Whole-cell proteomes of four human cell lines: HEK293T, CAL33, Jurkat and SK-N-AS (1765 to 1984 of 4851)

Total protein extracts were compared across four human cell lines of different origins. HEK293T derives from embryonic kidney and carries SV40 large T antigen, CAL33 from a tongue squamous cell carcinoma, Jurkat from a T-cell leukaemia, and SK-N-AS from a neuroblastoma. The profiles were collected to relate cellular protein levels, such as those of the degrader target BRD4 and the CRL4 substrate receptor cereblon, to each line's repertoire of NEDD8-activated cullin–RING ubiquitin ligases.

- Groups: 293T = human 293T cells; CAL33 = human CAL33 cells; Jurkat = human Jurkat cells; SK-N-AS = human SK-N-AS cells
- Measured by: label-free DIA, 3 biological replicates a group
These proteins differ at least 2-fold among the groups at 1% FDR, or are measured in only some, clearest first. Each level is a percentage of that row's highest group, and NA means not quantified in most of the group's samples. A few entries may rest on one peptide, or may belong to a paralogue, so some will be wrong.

TBC1D2 [Q9BYX2]: 293T = 31, CAL33 = 100, Jurkat = 16, SK-N-AS = 18; COX7B [P24311]: 293T = 100, CAL33 = 81, Jurkat = 75, SK-N-AS = 28; GNE [Q9Y223]: 293T = 51, CAL33 = 31, Jurkat = 100, SK-N-AS = 59; IPO13 [O94829]: 293T = 44, CAL33 = 100, Jurkat = 25, SK-N-AS = 73; AGPAT3 [Q9NRZ7]: 293T = 32, CAL33 = 100, Jurkat = 13, SK-N-AS = NA; NNT [Q13423]: 293T = 53, CAL33 = 33, Jurkat = 100, SK-N-AS = 67; ARFGEF2 [Q9Y6D5]: 293T = 33, CAL33 = 100, Jurkat = 43, SK-N-AS = 49; RFX5 [P48382]: 293T = 50, CAL33 = 23, Jurkat = 100, SK-N-AS = 46; FAM107B [Q9H098]: 293T = 30, CAL33 = 37, Jurkat = 66, SK-N-AS = 100; TMEM62 [Q0P6H9]: 293T = 14, CAL33 = 100, Jurkat = NA, SK-N-AS = 47; DDX24 [Q9GZR7]: 293T = 36, CAL33 = 46, Jurkat = 100, SK-N-AS = 61; MOCS3 [O95396]: 293T = 37, CAL33 = 100, Jurkat = 34, SK-N-AS = 89; RGS3 [P49796]: 293T = NA, CAL33 = 100, Jurkat = 35, SK-N-AS = 20; RAB3GAP2 [Q9H2M9]: 293T = 62, CAL33 = 73, Jurkat = 35, SK-N-AS = 100; TCEA2 [Q15560]: 293T = 18, CAL33 = 9, Jurkat = 56, SK-N-AS = 100; APOBEC3B [Q9UH17]: 293T = 22, CAL33 = 100, Jurkat = 33, SK-N-AS = 40; MAP4K4 [O95819]: 293T = 35, CAL33 = 39, Jurkat = 100, SK-N-AS = 38.
NCAPD3 [P42695]: 293T = 77, CAL33 = 62, Jurkat = 100, SK-N-AS = 30; NEFM [P07197]: 293T = 100, CAL33 = 6, Jurkat = 10, SK-N-AS = 5; USP1 [O94782]: 293T = 100, CAL33 = 25, Jurkat = 42, SK-N-AS = 28; HASPIN [Q8TF76]: 293T = 84, CAL33 = 83, Jurkat = 100, SK-N-AS = 18; GNPAT [O15228]: 293T = 54, CAL33 = 30, Jurkat = 64, SK-N-AS = 100; PPM1F [P49593]: 293T = 71, CAL33 = 41, Jurkat = 35, SK-N-AS = 100; UBAC1 [Q9BSL1]: 293T = 42, CAL33 = 100, Jurkat = 25, SK-N-AS = 43; STIM1 [Q13586]: 293T = 49, CAL33 = 70, Jurkat = 100, SK-N-AS = 33; TMSB15A/TMSB15B [P0CG34]: 293T = 100, CAL33 = NA, Jurkat = 12, SK-N-AS = 37; FAM120A [Q9NZB2]: 293T = 33, CAL33 = 100, Jurkat = 67, SK-N-AS = 64; MAT1A [Q00266]: 293T = 12, CAL33 = NA, Jurkat = 100, SK-N-AS = 14; OSBPL1A [Q9BXW6]: 293T = 48, CAL33 = 63, Jurkat = 19, SK-N-AS = 100; ITGA4 [P13612]: 293T = 8, CAL33 = 26, Jurkat = 100, SK-N-AS = 19; EXOC6 [Q8TAG9]: 293T = 100, CAL33 = 29, Jurkat = 51, SK-N-AS = 55; MTG1 [Q9BT17]: 293T = 83, CAL33 = 88, Jurkat = 20, SK-N-AS = 100; SH2D4A [Q9H788]: 293T = 18, CAL33 = 100, Jurkat = NA, SK-N-AS = 64; CCAR2 [Q8N163]: 293T = 37, CAL33 = 42, Jurkat = 87, SK-N-AS = 100.
PIP4K2A [P48426]: 293T = 34, CAL33 = 24, Jurkat = 100, SK-N-AS = 42; FBLIM1 [Q8WUP2]: 293T = 11, CAL33 = 100, Jurkat = 39, SK-N-AS = 76; MEX3A [A1L020]: 293T = 20, CAL33 = 35, Jurkat = 19, SK-N-AS = 100; FAM83D [Q9H4H8]: 293T = 48, CAL33 = 100, Jurkat = 21, SK-N-AS = 45; SORL1 [Q92673]: 293T = 32, CAL33 = 40, Jurkat = 100, SK-N-AS = 17; GSS [P48637]: 293T = 35, CAL33 = 100, Jurkat = 30, SK-N-AS = 52; GTF3A [Q92664]: 293T = 18, CAL33 = NA, Jurkat = 100, SK-N-AS = 17; PDGFRA [P16234]: 293T = NA, CAL33 = NA, Jurkat = 10, SK-N-AS = 100; ABHD11 [Q8NFV4]: 293T = 42, CAL33 = 100, Jurkat = 32, SK-N-AS = 94; SPRTN [Q9H040]: 293T = 100, CAL33 = 20, Jurkat = 30, SK-N-AS = 24; POLR3C [Q9BUI4]: 293T = 100, CAL33 = 31, Jurkat = 69, SK-N-AS = 62; PPP1R9B [Q96SB3]: 293T = 32, CAL33 = 41, Jurkat = 33, SK-N-AS = 100; TBC1D1 [Q86TI0]: 293T = 27, CAL33 = 39, Jurkat = 100, SK-N-AS = 19; ACSL1 [P33121]: 293T = 100, CAL33 = 62, Jurkat = 46, SK-N-AS = 29; ADAT2 [Q7Z6V5]: 293T = 97, CAL33 = 36, Jurkat = 100, SK-N-AS = 28; HECW2 [Q9P2P5]: 293T = 5, CAL33 = 31, Jurkat = NA, SK-N-AS = 100; CNRIP1 [Q96F85]: 293T = 10, CAL33 = 58, Jurkat = NA, SK-N-AS = 100.
ZNRF2 [Q8NHG8]: 293T = 20, CAL33 = 100, Jurkat = 43, SK-N-AS = 30; METTL2B [Q6P1Q9]: 293T = 86, CAL33 = 31, Jurkat = 42, SK-N-AS = 100; TMTC2 [Q8N394]: 293T = 13, CAL33 = 15, Jurkat = 28, SK-N-AS = 100; PORCN [Q9H237]: 293T = 21, CAL33 = 100, Jurkat = 29, SK-N-AS = 25; HMGB2 [P26583]: 293T = 40, CAL33 = 30, Jurkat = 100, SK-N-AS = 55; PLS1 [Q14651]: 293T = 76, CAL33 = 100, Jurkat = 68, SK-N-AS = 31; NPC2 [P61916]: 293T = 32, CAL33 = 100, Jurkat = 47, SK-N-AS = 52; TEAD3 [Q99594]: 293T = 17, CAL33 = 100, Jurkat = NA, SK-N-AS = 22; PHF20 [Q9BVI0]: 293T = 28, CAL33 = 25, Jurkat = 100, SK-N-AS = 24; SOD2 [P04179]: 293T = 100, CAL33 = 89, Jurkat = 63, SK-N-AS = 34; MON2 [Q7Z3U7]: 293T = 57, CAL33 = 75, Jurkat = 30, SK-N-AS = 100; SDSL [Q96GA7]: 293T = 22, CAL33 = 29, Jurkat = NA, SK-N-AS = 100; PBRM1 [Q86U86]: 293T = 62, CAL33 = 40, Jurkat = 100, SK-N-AS = 39; DLST [P36957]: 293T = 48, CAL33 = 84, Jurkat = 28, SK-N-AS = 100; UPF3B [Q9BZI7]: 293T = 100, CAL33 = 29, Jurkat = 49, SK-N-AS = 34; SLC2A3 [P11169]: 293T = 15, CAL33 = NA, Jurkat = 100, SK-N-AS = 73; LEMD2 [Q8NC56]: 293T = 35, CAL33 = 100, Jurkat = 56, SK-N-AS = 70.
STBD1 [O95210]: 293T = 24, CAL33 = 47, Jurkat = NA, SK-N-AS = 100; CTNNAL1 [Q9UBT7]: 293T = 100, CAL33 = 59, Jurkat = 21, SK-N-AS = 20; PNP [P00491]: 293T = 46, CAL33 = 36, Jurkat = 100, SK-N-AS = 54; SLC12A7 [Q9Y666]: 293T = 28, CAL33 = NA, Jurkat = 100, SK-N-AS = 19; DNA2 [P51530]: 293T = 100, CAL33 = 24, Jurkat = 61, SK-N-AS = 27; ABHD4 [Q8TB40]: 293T = 29, CAL33 = 100, Jurkat = 21, SK-N-AS = 27; PCYT2 [Q99447]: 293T = 35, CAL33 = 62, Jurkat = 73, SK-N-AS = 100; PSIP1 [O75475]: 293T = 52, CAL33 = 57, Jurkat = 100, SK-N-AS = 32; GSTK1 [Q9Y2Q3]: 293T = 32, CAL33 = 43, Jurkat = 37, SK-N-AS = 100; GIT2 [Q14161]: 293T = 36, CAL33 = 30, Jurkat = 100, SK-N-AS = 59; HERPUD2 [Q9BSE4]: 293T = 23, CAL33 = 100, Jurkat = 27, SK-N-AS = 71; NSUN6 [Q8TEA1]: 293T = 67, CAL33 = 33, Jurkat = 69, SK-N-AS = 100; UBE2S [Q16763]: 293T = 68, CAL33 = 41, Jurkat = 100, SK-N-AS = 32; CASP2 [P42575]: 293T = 48, CAL33 = 30, Jurkat = 100, SK-N-AS = 39; PARP16 [Q8N5Y8]: 293T = 24, CAL33 = 24, Jurkat = 100, SK-N-AS = 25; ACAA2 [P42765]: 293T = 21, CAL33 = 21, Jurkat = 25, SK-N-AS = 100; ALDH1B1 [P30837]: 293T = 100, CAL33 = 31, Jurkat = NA, SK-N-AS = 65.
LIG3 [P49916]: 293T = 63, CAL33 = 37, Jurkat = 100, SK-N-AS = 55; PLEKHA1 [Q9HB21]: 293T = 40, CAL33 = 100, Jurkat = 73, SK-N-AS = 29; RAI1 [Q7Z5J4]: 293T = 48, CAL33 = 100, Jurkat = 73, SK-N-AS = 29; LPXN [O60711]: 293T = 14, CAL33 = 29, Jurkat = 100, SK-N-AS = 28; TLE5 [Q08117]: 293T = 34, CAL33 = 88, Jurkat = 100, SK-N-AS = 25; CARNMT1 [Q8N4J0]: 293T = 100, CAL33 = 100, Jurkat = 68, SK-N-AS = 26; ACOT9 [Q9Y305]: 293T = 31, CAL33 = 100, Jurkat = NA, SK-N-AS = 64; AS3MT [Q9HBK9]: 293T = 100, CAL33 = 9, Jurkat = 27, SK-N-AS = 75; POLA1 [P09884]: 293T = 100, CAL33 = 47, Jurkat = 60, SK-N-AS = 32; NDFIP2 [Q9NV92]: 293T = 21, CAL33 = 100, Jurkat = NA, SK-N-AS = 28; ATP11B [Q9Y2G3]: 293T = 17, CAL33 = 77, Jurkat = 100, SK-N-AS = 38; NUDT12 [Q9BQG2]: 293T = 100, CAL33 = 18, Jurkat = 28, SK-N-AS = 50; RBM15B [Q8NDT2]: 293T = 59, CAL33 = 35, Jurkat = 100, SK-N-AS = 47; VAMP8 [Q9BV40]: 293T = 14, CAL33 = 100, Jurkat = NA, SK-N-AS = NA; FLNB [O75369]: 293T = 38, CAL33 = 100, Jurkat = 60, SK-N-AS = 54; HAUS1 [Q96CS2]: 293T = 71, CAL33 = 30, Jurkat = 100, SK-N-AS = 54; FRMD8 [Q9BZ67]: 293T = 34, CAL33 = 86, Jurkat = 27, SK-N-AS = 100.
SHMT2 [P34897]: 293T = 62, CAL33 = 72, Jurkat = 100, SK-N-AS = 37; KCNK1 [O00180]: 293T = 9, CAL33 = 100, Jurkat = 16, SK-N-AS = 18; LAGE3 [Q14657]: 293T = 83, CAL33 = 28, Jurkat = 100, SK-N-AS = 40; CROT [Q9UKG9]: 293T = 47, CAL33 = 100, Jurkat = 30, SK-N-AS = 33; STK17A [Q9UEE5]: 293T = 19, CAL33 = 100, Jurkat = 53, SK-N-AS = 28; MBD2 [Q9UBB5]: 293T = 27, CAL33 = 100, Jurkat = 94, SK-N-AS = 71; MCU [Q8NE86]: 293T = 43, CAL33 = 100, Jurkat = 32, SK-N-AS = 49; ARHGAP25 [P42331]: 293T = 16, CAL33 = 21, Jurkat = 100, SK-N-AS = 13; NUP50 [Q9UKX7]: 293T = 53, CAL33 = 50, Jurkat = 100, SK-N-AS = 31; DTD1 [Q8TEA8]: 293T = 48, CAL33 = 51, Jurkat = 26, SK-N-AS = 100; CRLF3 [Q8IUI8]: 293T = 49, CAL33 = 40, Jurkat = 100, SK-N-AS = 30; TMEM223 [A0PJW6]: 293T = 62, CAL33 = 100, Jurkat = 28, SK-N-AS = 69; TMED1 [Q13445]: 293T = 46, CAL33 = 57, Jurkat = 32, SK-N-AS = 100; MCM6 [Q14566]: 293T = 60, CAL33 = 41, Jurkat = 100, SK-N-AS = 38; UBE3C [Q15386]: 293T = 70, CAL33 = 73, Jurkat = 34, SK-N-AS = 100; ALKBH5 [Q6P6C2]: 293T = 100, CAL33 = 55, Jurkat = 78, SK-N-AS = 27; TMEM9 [Q9P0T7]: 293T = 81, CAL33 = 28, Jurkat = 33, SK-N-AS = 100.
UGGT1 [Q9NYU2]: 293T = 39, CAL33 = 47, Jurkat = 86, SK-N-AS = 100; TMEM177 [Q53S58]: 293T = 100, CAL33 = 58, Jurkat = 23, SK-N-AS = 65; CDC6 [Q99741]: 293T = 100, CAL33 = 43, Jurkat = 42, SK-N-AS = 26; APBB1 [O00213]: 293T = 100, CAL33 = 24, Jurkat = 23, SK-N-AS = 44; NID1 [P14543]: 293T = 72, CAL33 = 31, Jurkat = 18, SK-N-AS = 100; SDHAF4 [Q5VUM1]: 293T = 42, CAL33 = 22, Jurkat = 100, SK-N-AS = 70; ING5 [Q8WYH8]: 293T = 84, CAL33 = 46, Jurkat = 100, SK-N-AS = 33; CYB5R1 [Q9UHQ9]: 293T = 42, CAL33 = 100, Jurkat = 28, SK-N-AS = 53; SLCO3A1 [Q9UIG8]: 293T = NA, CAL33 = 100, Jurkat = 12, SK-N-AS = 23; PIK3C2A [O00443]: 293T = 100, CAL33 = 87, Jurkat = 30, SK-N-AS = 89; NEDD4 [P46934]: 293T = 32, CAL33 = 100, Jurkat = 81, SK-N-AS = 81; SYNM [O15061]: 293T = 18, CAL33 = 33, Jurkat = 25, SK-N-AS = 100; SLC27A3 [Q5K4L6]: 293T = 25, CAL33 = 100, Jurkat = 17, SK-N-AS = 96; ADAMDEC1 [O15204]: 293T = 24, CAL33 = 100, Jurkat = 21, SK-N-AS = NA; GINS2 [Q9Y248]: 293T = 100, CAL33 = 30, Jurkat = 64, SK-N-AS = 25; SNX9 [Q9Y5X1]: 293T = 76, CAL33 = 100, Jurkat = 35, SK-N-AS = 38; CCDC32 [Q9BV29]: 293T = 100, CAL33 = 25, Jurkat = 50, SK-N-AS = 46.
BUD13 [Q9BRD0]: 293T = 43, CAL33 = 44, Jurkat = 100, SK-N-AS = 32; SIRT3 [Q9NTG7]: 293T = 53, CAL33 = 93, Jurkat = 29, SK-N-AS = 100; TRABD [Q9H4I3]: 293T = 49, CAL33 = 52, Jurkat = 100, SK-N-AS = 26; CFAP97 [Q9P2B7]: 293T = 47, CAL33 = 29, Jurkat = 43, SK-N-AS = 100; SSH2 [Q76I76]: 293T = 42, CAL33 = 36, Jurkat = 100, SK-N-AS = 25; LMNB2 [Q03252]: 293T = 35, CAL33 = 100, Jurkat = 45, SK-N-AS = 61; PKP4 [Q99569]: 293T = 53, CAL33 = 100, Jurkat = 27, SK-N-AS = 50; SETD2 [Q9BYW2]: 293T = 86, CAL33 = 40, Jurkat = 100, SK-N-AS = 35; MAN1B1 [Q9UKM7]: 293T = 29, CAL33 = 100, Jurkat = 43, SK-N-AS = 69; EML3 [Q32P44]: 293T = 23, CAL33 = 100, Jurkat = 61, SK-N-AS = 46; CLIC4 [Q9Y696]: 293T = 63, CAL33 = 38, Jurkat = 49, SK-N-AS = 100; HOOK2 [Q96ED9]: 293T = 37, CAL33 = 100, Jurkat = 25, SK-N-AS = 48; PSMD9 [O00233]: 293T = 47, CAL33 = 40, Jurkat = 100, SK-N-AS = 100; TTC4 [O95801]: 293T = 100, CAL33 = 46, Jurkat = 52, SK-N-AS = 34; PAQR7 [Q86WK9]: 293T = 42, CAL33 = 100, Jurkat = 9, SK-N-AS = 68; SDCBP [O00560]: 293T = 100, CAL33 = 77, Jurkat = 27, SK-N-AS = 92; CAP1 [Q01518]: 293T = 37, CAL33 = 80, Jurkat = 52, SK-N-AS = 100.
JPT2 [Q9H910]: 293T = 69, CAL33 = 100, Jurkat = 33, SK-N-AS = 49; PGS1 [Q32NB8]: 293T = 65, CAL33 = 31, Jurkat = 62, SK-N-AS = 100; ACOX3 [O15254]: 293T = 34, CAL33 = 39, Jurkat = 97, SK-N-AS = 100; PGD [P52209]: 293T = 50, CAL33 = 84, Jurkat = 100, SK-N-AS = 36; DNTT [P04053]: 293T = 10, CAL33 = 100, Jurkat = 90, SK-N-AS = 56; MAD2L2 [Q9UI95]: 293T = 61, CAL33 = 17, Jurkat = 100, SK-N-AS = 19; MFSD8 [A0A286YER2]: 293T = 90, CAL33 = 100, Jurkat = 14, SK-N-AS = 52; FGD6 [Q6ZV73]: 293T = 16, CAL33 = 100, Jurkat = 19, SK-N-AS = 21; ODAD1 [Q96M63]: 293T = 28, CAL33 = 100, Jurkat = 16, SK-N-AS = 94; ENPP1 [P22413]: 293T = 100, CAL33 = 8, Jurkat = NA, SK-N-AS = 36; TCP1 [P17987]: 293T = 76, CAL33 = 63, Jurkat = 100, SK-N-AS = 30; ABCC4 [O15439]: 293T = 68, CAL33 = 39, Jurkat = 30, SK-N-AS = 100; NEDD4L [Q96PU5]: 293T = 39, CAL33 = 100, Jurkat = 19, SK-N-AS = 18; FAM83B [Q5T0W9]: 293T = 18, CAL33 = 100, Jurkat = 11, SK-N-AS = 22; SEPTIN7 [Q16181]: 293T = 36, CAL33 = 54, Jurkat = 72, SK-N-AS = 100; DDT [P30046]: 293T = 100, CAL33 = 76, Jurkat = 34, SK-N-AS = 69; ZNRF1 [Q8ND25]: 293T = 15, CAL33 = 63, Jurkat = 100, SK-N-AS = 52.
TMEM69 [Q5SWH9]: 293T = 11, CAL33 = 100, Jurkat = 12, SK-N-AS = 56; XPC [Q01831]: 293T = 63, CAL33 = 26, Jurkat = 100, SK-N-AS = 36; HID1 [Q8IV36]: 293T = 100, CAL33 = 15, Jurkat = 87, SK-N-AS = NA; PNMA8A [Q86V59]: 293T = 75, CAL33 = 5, Jurkat = 100, SK-N-AS = NA; CYB561D2 [O14569]: 293T = 100, CAL33 = 25, Jurkat = 95, SK-N-AS = 41; EFNB2 [P52799]: 293T = 33, CAL33 = 100, Jurkat = NA, SK-N-AS = 16; MAK16 [Q9BXY0]: 293T = 41, CAL33 = 29, Jurkat = 90, SK-N-AS = 100; ITGB3BP [Q13352]: 293T = 99, CAL33 = 29, Jurkat = 100, SK-N-AS = 27; TMED3 [Q9Y3Q3]: 293T = 45, CAL33 = 29, Jurkat = 77, SK-N-AS = 100; TBC1D10A [Q9BXI6]: 293T = 35, CAL33 = 100, Jurkat = 91, SK-N-AS = 33; ACOX1 [Q15067]: 293T = 50, CAL33 = 36, Jurkat = 100, SK-N-AS = 97; DHRS7B [Q6IAN0]: 293T = 96, CAL33 = 100, Jurkat = 27, SK-N-AS = 30; GGA1 [Q9UJY5]: 293T = 100, CAL33 = 70, Jurkat = 80, SK-N-AS = 33; PIN1 [Q13526]: 293T = 77, CAL33 = 36, Jurkat = 100, SK-N-AS = 50; SOCS6 [O14544]: 293T = 18, CAL33 = NA, Jurkat = NA, SK-N-AS = 100; ACBD5 [Q5T8D3]: 293T = 30, CAL33 = 64, Jurkat = 31, SK-N-AS = 100; STK3 [Q13188]: 293T = 40, CAL33 = 100, Jurkat = 47, SK-N-AS = 31.
DFFA [O00273]: 293T = 100, CAL33 = 53, Jurkat = 54, SK-N-AS = 34; HMGN5 [P82970]: 293T = 100, CAL33 = 14, Jurkat = 84, SK-N-AS = 13; PPP3R1 [P63098]: 293T = 48, CAL33 = 50, Jurkat = 29, SK-N-AS = 100; LBR [Q14739]: 293T = 76, CAL33 = 35, Jurkat = 100, SK-N-AS = 44; MYO9B [Q13459]: 293T = 33, CAL33 = 65, Jurkat = 43, SK-N-AS = 100; NUDT9 [Q9BW91]: 293T = 74, CAL33 = 100, Jurkat = 35, SK-N-AS = 85; PPP1R14C [Q8TAE6]: 293T = 31, CAL33 = 100, Jurkat = NA, SK-N-AS = NA; MGST3 [O14880]: 293T = 47, CAL33 = 36, Jurkat = 30, SK-N-AS = 100; SRPK1 [Q96SB4]: 293T = 85, CAL33 = 51, Jurkat = 100, SK-N-AS = 38; GOT1 [P17174]: 293T = 51, CAL33 = 100, Jurkat = 37, SK-N-AS = 37; PDHA1 [P08559]: 293T = 100, CAL33 = 35, Jurkat = 48, SK-N-AS = 44; FCHSD2 [O94868]: 293T = 62, CAL33 = 40, Jurkat = 100, SK-N-AS = 23; DOCK2 [Q92608]: 293T = 20, CAL33 = 30, Jurkat = 100, SK-N-AS = 20; CORO7 [P57737]: 293T = 66, CAL33 = 37, Jurkat = 100, SK-N-AS = 37; ECI2 [O75521]: 293T = 76, CAL33 = 34, Jurkat = 100, SK-N-AS = 38; BLMH [Q13867]: 293T = 80, CAL33 = 38, Jurkat = 100, SK-N-AS = 40; GALNT3 [Q14435]: 293T = 12, CAL33 = 100, Jurkat = 14, SK-N-AS = 19.
PASK [Q96RG2]: 293T = 56, CAL33 = 22, Jurkat = 100, SK-N-AS = 44; NDRG2 [Q9UN36]: 293T = 67, CAL33 = 58, Jurkat = 32, SK-N-AS = 100; PCK2 [Q16822]: 293T = 33, CAL33 = 100, Jurkat = 69, SK-N-AS = 65; SKAP1 [Q86WV1]: 293T = 10, CAL33 = 16, Jurkat = 100, SK-N-AS = NA; CHAMP1 [Q96JM3]: 293T = 71, CAL33 = 36, Jurkat = 90, SK-N-AS = 100; NVL [O15381]: 293T = 100, CAL33 = 50, Jurkat = 36, SK-N-AS = 35; CCDC91 [Q7Z6B0]: 293T = 34, CAL33 = 26, Jurkat = 100, SK-N-AS = 60; MEST [Q5EB52]: 293T = NA, CAL33 = 12, Jurkat = NA, SK-N-AS = 100; PDIA6 [Q15084]: 293T = 45, CAL33 = 58, Jurkat = 32, SK-N-AS = 100; WDR89 [Q96FK6]: 293T = 62, CAL33 = 30, Jurkat = 100, SK-N-AS = 56; SCYL3 [Q8IZE3]: 293T = 39, CAL33 = 27, Jurkat = 33, SK-N-AS = 100; COA7 [Q96BR5]: 293T = 100, CAL33 = 31, Jurkat = 56, SK-N-AS = 52; PRKAR2A [P13861]: 293T = 100, CAL33 = 45, Jurkat = 39, SK-N-AS = 36; PDK1 [Q15118]: 293T = 50, CAL33 = 54, Jurkat = 100, SK-N-AS = 21; COA4 [Q9NYJ1]: 293T = 100, CAL33 = 22, Jurkat = 36, SK-N-AS = 19; HIRIP3 [Q9BW71]: 293T = 60, CAL33 = 32, Jurkat = 100, SK-N-AS = 33.